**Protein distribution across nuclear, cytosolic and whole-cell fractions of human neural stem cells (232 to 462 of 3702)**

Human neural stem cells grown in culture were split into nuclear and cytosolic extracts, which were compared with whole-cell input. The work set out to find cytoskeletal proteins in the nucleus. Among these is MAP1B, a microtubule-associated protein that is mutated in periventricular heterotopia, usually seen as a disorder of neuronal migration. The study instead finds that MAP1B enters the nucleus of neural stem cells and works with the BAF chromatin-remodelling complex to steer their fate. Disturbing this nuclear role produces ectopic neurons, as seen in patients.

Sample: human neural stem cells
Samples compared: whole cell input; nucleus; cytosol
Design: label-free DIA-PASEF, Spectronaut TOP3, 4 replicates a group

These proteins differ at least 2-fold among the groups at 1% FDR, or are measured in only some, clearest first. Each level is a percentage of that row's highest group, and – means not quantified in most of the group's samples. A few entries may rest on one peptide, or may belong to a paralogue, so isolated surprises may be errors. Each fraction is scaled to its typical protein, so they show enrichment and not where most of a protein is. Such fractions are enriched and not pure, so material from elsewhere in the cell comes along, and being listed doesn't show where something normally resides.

Gene name	Name	whole cell input	nucleus	cytosol
MNT	Max-binding protein MNT	23	100	11
FSAF1	40S small subunit processome assembly factor 1	20	100	12
NFYC	Nuclear transcription factor Y subunit gamma	24	100	16
CABIN1	Calcineurin-binding protein cabin-1	22	100	13
SRSF11	Serine/arginine-rich splicing factor 11	26	100	16
KHDRBS2	KH domain-containing, RNA-binding, signal transduction-associated protein 2	17	100	12
AHCTF1	Protein ELYS	9	100	6
ESCO1	N-acetyltransferase ESCO1	23	100	11
PARP1	Poly [ADP-ribose] polymerase 1	21	100	14
HNRNPDL	Heterogeneous nuclear ribonucleoprotein D-like	17	100	16
MSANTD3	Myb/SANT-like DNA-binding domain-containing protein 3	32	100	12
NEMP1	Nuclear envelope integral membrane protein 1	62	100	15
ZNF740	Zinc finger protein 740	22	100	9
BRD8	Bromodomain-containing protein 8	24	100	11
MTA2	Metastasis-associated protein MTA2	24	100	10
CDCA7L	Cell division cycle-associated 7-like protein	41	100	10
KIF4A	Chromosome-associated kinesin KIF4A	28	100	15
ELAVL1	ELAV-like protein 1	22	100	14
PSMC3IP	Homologous-pairing protein 2 homolog	27	100	15
BICRA	BRD4-interacting chromatin-remodeling complex-associated protein	23	100	10
ZC3H11A	Zinc finger CCCH domain-containing protein 11A	23	100	10
ZNF428	Zinc finger protein 428	10	100	8
ING4	Inhibitor of growth protein 4	12	100	9
RFX1	MHC class II regulatory factor RFX1	22	100	12
RANBP3	Ran-binding protein 3	85	13	100
MBD3	Methyl-CpG-binding domain protein 3	27	100	10
BAZ2B	Bromodomain adjacent to zinc finger domain protein 2B	12	100	12
NAA40	N-alpha-acetyltransferase 40	17	100	10
ZMYND11	Zinc finger MYND domain-containing protein 11	6	100	5
FUBP3	Far upstream element-binding protein 3	27	100	15
PNN	Pinin	12	100	12
UTP15	U3 small nucleolar RNA-associated protein 15 homolog	18	100	13
BEND5	BEN domain-containing protein 5	14	100	6
WDR46	WD repeat-containing protein 46	10	100	9
CBX3	Chromobox protein homolog 3	27	100	12
LBR	Delta(14)-sterol reductase LBR	83	100	16
SAP18	Histone deacetylase complex subunit SAP18	12	100	11
H3C15	Histone H3.2	8	100	12
FSBP	Fibrinogen silencer-binding protein	29	100	10
PNKP	Bifunctional polynucleotide phosphatase/kinase	23	100	15
RCOR3	REST corepressor 3	26	100	16
RCOR2	REST corepressor 2	29	100	15
ZKSCAN1	Zinc finger protein with KRAB and SCAN domains 1	21	100	14
RING1	E3 ubiquitin-protein ligase RING1	22	100	14
ZNF646	Zinc finger protein 646	14	100	12
SAFB2	Scaffold attachment factor B2	10	100	9
PUF60	Poly(U)-binding-splicing factor PUF60	27	100	17
YAF2	YY1-associated factor 2	27	100	16
HMGXB4	HMG domain-containing protein 4	12	100	11
SNIP1	Smad nuclear-interacting protein 1	18	100	14
SS18L1	Calcium-responsive transactivator	15	100	9
SRSF7	Serine/arginine-rich splicing factor 7	19	100	15
BMI1	Polycomb complex protein BMI-1	21	100	10
ATAD2	ATPase family AAA domain-containing protein 2	18	100	10
GSS	Glutathione synthetase	82	13	100
DCAF13	DDB1- and CUL4-associated factor 13	31	100	17
BCL7A	B-cell CLL/lymphoma 7 protein family member A	25	100	10
MIB1	E3 ubiquitin-protein ligase MIB1	71	100	16
RFX3	Transcription factor RFX3	31	100	18
HEATR1	HEAT repeat-containing protein 1	18	100	12
ZBTB14	Zinc finger and BTB domain-containing protein 14	19	100	13
SPEN	Msx2-interacting protein	12	100	15
GLE1	mRNA export factor GLE1	37	100	13
PBX2	Pre-B-cell leukemia transcription factor 2	28	100	14
CDC27	Cell division cycle protein 27 homolog	27	100	12
ZNF148	Zinc finger protein 148	24	100	10
KDM6A	Lysine-specific demethylase 6A	22	100	12
BRD1	Bromodomain-containing protein 1	7	100	16
KHSRP	Far upstream element-binding protein 2	36	100	17
TIA1	Cytotoxic granule associated RNA binding protein TIA1	33	100	16
NTHL1	Endonuclease III-like protein 1	37	100	13
VPS72	Vacuolar protein sorting-associated protein 72 homolog	24	100	11
SFPQ	Splicing factor, proline- and glutamine-rich	22	100	13
XRCC1	DNA repair protein XRCC1	25	100	16
CENPV	Centromere protein V	6	100	13
TMEM201	Transmembrane protein 201	45	100	14
CDYL	Chromodomain Y-like protein	27	100	10
ADARB1	Double-stranded RNA-specific editase 1	14	100	18
CC2D1A	Coiled-coil and C2 domain-containing protein 1A	18	100	14
UBN2	Ubinuclein-2	25	100	15
RCOR1	REST corepressor 1	25	100	15
MGA	MAX gene-associated protein	17	100	10
INO80E	INO80 complex subunit E	20	100	17
ZNF814	Zinc finger protein 814	98	6	100
PRR12	Proline-rich protein 12	33	100	16
HNRNPC	Heterogeneous nuclear ribonucleoproteins C1/C2	13	100	13
ATF1	Cyclic AMP-dependent transcription factor ATF-1	33	100	13
TFPT	TCF3 fusion partner	30	100	17
GSR	Glutathione reductase, mitochondrial	87	12	100
ZEB1	Zinc finger E-box-binding homeobox 1	15	100	9
SMCHD1	Structural maintenance of chromosomes flexible hinge domain-containing protein 1	27	100	18
RBMX	RNA-binding motif protein, X chromosome	14	100	16
SNRNP70	U1 small nuclear ribonucleoprotein 70 kDa	22	100	17
RAD21	Double-strand-break repair protein rad21 homolog	22	100	17
BOP1	Ribosome biogenesis protein BOP1	20	100	16
NOLC1	Nucleolar and coiled-body phosphoprotein 1	13	100	10
SUZ12	Polycomb protein SUZ12	20	100	13
RNPS1	RNA-binding protein with serine-rich domain 1	15	100	14
HNRNPA3	Heterogeneous nuclear ribonucleoprotein A3	15	100	16
ZSCAN20	Zinc finger and SCAN domain-containing protein 20	34	100	12
PCGF1	Polycomb group RING finger protein 1	15	100	11
BLMH	Bleomycin hydrolase	87	11	100
PBRM1	Protein polybromo-1	18	100	9
KAT6A	Histone acetyltransferase KAT6A	34	100	15
WDR76	WD repeat-containing protein 76	40	100	16
LHX2	LIM/homeobox protein Lhx2	28	100	7
CGGBP1	CGG triplet repeat-binding protein 1	38	100	19
RBM39	RNA-binding protein 39	32	100	19
ADNP2	Activity-dependent neuroprotector homeobox protein 2	17	100	8
DACH2	Dachshund homolog 2	19	100	6
ACTR6	Actin-related protein 6	17	100	15
ITPRID2	Protein ITPRID2	16	100	15
ADAR	Double-stranded RNA-specific adenosine deaminase	32	100	13
PAXX	Protein PAXX	17	100	13
KHDRBS1	KH domain-containing, RNA-binding, signal transduction-associated protein 1	23	100	15
CPSF7	Cleavage and polyadenylation specificity factor subunit 7	38	100	19
MEN1	Menin	29	100	17
H2BC26	Histone H2B type 3-B	11	100	6
USF1	Upstream stimulatory factor 1	41	100	14
KDM5A	Lysine-specific demethylase 5A	22	100	15
SMC1A	Structural maintenance of chromosomes protein 1A	26	100	19
BRD9	Bromodomain-containing protein 9	29	100	17
TCERG1	Transcription elongation regulator 1	33	100	20
HDAC2	Histone deacetylase 2	27	100	18
C5orf24	UPF0461 protein C5orf24	17	100	12
PIMREG	Protein PIMREG	55	100	21
INO80	Chromatin-remodeling ATPase INO80	14	100	13
TEAD3	Transcriptional enhancer factor TEF-5	27	100	14
KAT8	Histone acetyltransferase KAT8	30	100	20
FUBP1	Far upstream element-binding protein 1	38	100	20
PHF2	Lysine-specific demethylase PHF2	37	100	12
KMT2C	Histone-lysine N-methyltransferase 2C	23	100	13
TBC1D13	TBC1 domain family member 13	76	18	100
BRD4	Bromodomain-containing protein 4	26	100	8
YEATS4	YEATS domain-containing protein 4	27	100	16
TJP1	Tight junction protein 1	24	100	13
ING5	Inhibitor of growth protein 5	24	100	11
DNTTIP2	Deoxynucleotidyltransferase terminal-interacting protein 2	13	100	8
MND1	Meiotic nuclear division protein 1 homolog	27	100	18
ACTL6A	Actin-like protein 6A	30	100	18
SAFB	Scaffold attachment factor B1	10	100	12
TEX10	Testis-expressed protein 10	34	100	17
PELP1	Proline-, glutamic acid- and leucine-rich protein 1	31	100	18
SMARCC2	SWI/SNF complex subunit SMARCC2	33	100	16
SRSF12	Serine/arginine-rich splicing factor 12	20	100	16
PES1	Pescadillo homolog	30	100	20
EPC1	Enhancer of polycomb homolog 1	24	100	11
ZNF462	Zinc finger protein 462	29	100	10
MTF2	Metal-response element-binding transcription factor 2	21	100	12
KMT2D	Histone-lysine N-methyltransferase 2D	28	100	17
HDAC1	Histone deacetylase 1	28	100	15
TTC14	Tetratricopeptide repeat protein 14	16	100	15
LMNA	Prelamin-A/C	24	100	9
PHF20L1	PHD finger protein 20-like protein 1	26	100	15
KDM4B	Lysine-specific demethylase 4B	30	100	17
RBM15B	Putative RNA-binding protein 15B	29	100	18
CASKIN1	Caskin-1	32	100	10
PHF1	PHD finger protein 1	16	100	14
MFAP1	Microfibrillar-associated protein 1	27	100	19
DNTTIP1	Deoxynucleotidyltransferase terminal-interacting protein 1	22	100	17
CELF1	CUGBP Elav-like family member 1	26	100	21
RBMXL1	RNA binding motif protein, X-linked-like-1	14	100	17
GCC2	GRIP and coiled-coil domain-containing protein 2	72	16	100
L3MBTL2	Lethal(3)malignant brain tumor-like protein 2	21	100	14
LIG3	DNA ligase 3	26	100	16
SS18	Protein SSXT	31	100	12
XAB2	Pre-mRNA-splicing factor SYF1	25	100	22
ATG4B	Cysteine protease ATG4B	81	16	100
NUDT21	Cleavage and polyadenylation specificity factor subunit 5	32	100	21
SRSF9	Serine/arginine-rich splicing factor 9	21	100	18
RBM25	RNA-binding protein 25	35	100	21
ZNF217	Zinc finger protein 217	34	100	13
POLDIP3	Polymerase delta-interacting protein 3	33	100	15
ORC5	Origin recognition complex subunit 5	34	100	16
IK	Protein Red	34	100	18
DLGAP5	Disks large-associated protein 5	27	100	14
CPSF6	Cleavage and polyadenylation specificity factor subunit 6	32	100	22
UTP25	U3 small nucleolar RNA-associated protein 25 homolog	28	100	18
E2F6	Transcription factor E2F6	32	100	17
ZBTB2	Zinc finger and BTB domain-containing protein 2	17	100	20
ARRDC3	Arrestin domain-containing protein 3	87	11	100
PRPF38A	Pre-mRNA-splicing factor 38A	26	100	18
ANAPC10	Anaphase-promoting complex subunit 10	32	100	18
PCGF2	Polycomb group RING finger protein 2	25	100	14
ZNF140	Zinc finger protein 140	100	12	97
ATRX	Transcriptional regulator ATRX	12	100	8
H1-3	Histone H1.3	54	100	17
SMC6	Structural maintenance of chromosomes protein 6	23	100	18
ANAPC15	Anaphase-promoting complex subunit 15	24	100	12
PPIG	Peptidyl-prolyl cis-trans isomerase G	27	100	18
COG8	Conserved oligomeric Golgi complex subunit 8	86	16	100
ZBTB44	Zinc finger and BTB domain-containing protein 44	34	100	15
MECOM	Histone-lysine N-methyltransferase MECOM	28	100	13
RACGAP1	Rac GTPase-activating protein 1	29	100	18
PRPS1	Ribose-phosphate pyrophosphokinase 1	85	17	100
TGIF1	Homeobox protein TGIF1	47	100	9
SUGP1	SURP and G-patch domain-containing protein 1	36	100	19
PBX3	Pre-B-cell leukemia transcription factor 3	29	100	15
DDB2	DNA damage-binding protein 2	21	100	13
EMILIN1	EMILIN-1	8	100	–
NFYB	Nuclear transcription factor Y subunit beta	35	100	21
KANSL1	KAT8 regulatory NSL complex subunit 1	22	100	11
ATXN7L3	Ataxin-7-like protein 3	27	100	18
ZNF581	Zinc finger protein 581	42	100	19
GPX1	Glutathione peroxidase 1	81	19	100
EP400	E1A-binding protein p400	23	100	10
ENGASE	Cytosolic endo-beta-N-acetylglucosaminidase	41	100	22
HMGB3	High mobility group protein B3	35	100	21
SERF2	Small EDRK-rich factor 2	33	100	22
EPC2	Enhancer of polycomb homolog 2	24	100	15
ZMYM4	Zinc finger MYM-type protein 4	33	100	15
BCOR	BCL-6 corepressor	30	100	18
NCBP3	Nuclear cap-binding protein subunit 3	23	100	16
NEK2	Serine/threonine-protein kinase Nek2	36	100	21
NAE1	NEDD8-activating enzyme E1 regulatory subunit	76	14	100
TELO2	Telomere length regulation protein TEL2 homolog	76	17	100
MAFF	Transcription factor MafF	35	100	12
ISY1	Pre-mRNA-splicing factor ISY1 homolog	26	100	22
MIS18BP1	Mis18-binding protein 1	15	100	14
NUP42	Nucleoporin NUP42	37	100	18
PWP2	Periodic tryptophan protein 2 homolog	12	100	14
MPND	MPN domain-containing protein	16	100	19
TCF7L1	Transcription factor 7-like 1	30	100	14
HNRNPAB	Heterogeneous nuclear ribonucleoprotein A/B	24	100	25
PHRF1	PHD and RING finger domain-containing protein 1	44	100	17
ZNF444	Zinc finger protein 444	26	100	15
PKNOX1	Homeobox protein PKNOX1	30	100	18
DPPA4	Developmental pluripotency-associated protein 4	31	100	17
PSPC1	Paraspeckle component 1	30	100	21
PHC2	Polyhomeotic-like protein 2	32	100	21
NOL11	Nucleolar protein 11	20	100	17